**Lipid profile of honey bee (Apis mellifera) eggs from field colonies sampled in May and June**

Eggs laid by queens in field colonies were collected in 2021 from two British Columbia beekeepers in mid-May and mid-June, and from an Alberta beekeeper in late June. The non-polar phase of a methyl tert-butyl ether extraction was analysed by reversed-phase LC-MS in positive ion mode. Insect eggs store lipid as yolk reserves for the developing embryo, and their composition can vary with the nutrition the queen receives.

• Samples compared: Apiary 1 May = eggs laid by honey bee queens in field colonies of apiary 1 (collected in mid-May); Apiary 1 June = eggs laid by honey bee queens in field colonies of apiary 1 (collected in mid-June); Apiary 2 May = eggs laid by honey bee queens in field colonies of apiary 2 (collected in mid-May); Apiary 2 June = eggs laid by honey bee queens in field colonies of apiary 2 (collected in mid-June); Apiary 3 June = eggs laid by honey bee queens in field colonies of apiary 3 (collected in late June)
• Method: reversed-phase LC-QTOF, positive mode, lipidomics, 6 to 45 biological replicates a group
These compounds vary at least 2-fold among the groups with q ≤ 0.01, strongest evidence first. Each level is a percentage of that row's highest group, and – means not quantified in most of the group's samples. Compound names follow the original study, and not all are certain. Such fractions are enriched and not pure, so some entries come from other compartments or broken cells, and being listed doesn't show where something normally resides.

| compound | Apiary 1 May | Apiary 1 June | Apiary 2 May | Apiary 2 June | Apiary 3 June |
| --- | --- | --- | --- | --- | --- |
| Ethyl palmitate | 31 | 88 | 53 | 71 | 100 |
| Eicosanedioic acid | 65 | 19 | 100 | 10 | 10 |
| MG P-18:0 | 36 | 92 | 55 | 77 | 100 |
| Palmitic acid | 64 | 15 | 100 | 9 | 8 |
| Arachidic acid | 27 | 100 | 28 | 61 | 64 |
| FA 19:1 | 39 | 93 | 55 | 78 | 100 |
| Behenic acid | 17 | 100 | 21 | 50 | 58 |
| Hydroxypristanic acid | 39 | 91 | 50 | 75 | 100 |
| FA 16:1 | 29 | 86 | 51 | 74 | 100 |
| DG 18:0_18:0 | 100 | 82 | 85 | 43 | 39 |
| DG 16:0_18:0 | 100 | 91 | 91 | 46 | 41 |
| CAR 24:1 | 100 | 34 | 68 | 22 | 25 |

Palmitic acid and eicosanedioic acid are high in May eggs from both British Columbia apiaries and drop sharply in all June samples. Arachidic and behenic acids instead peak in June eggs from apiary 1. Free fatty acids can also be released by lipid hydrolysis during handling, and each date is a separate sampling trip, so some of this pattern may not be seasonal biology.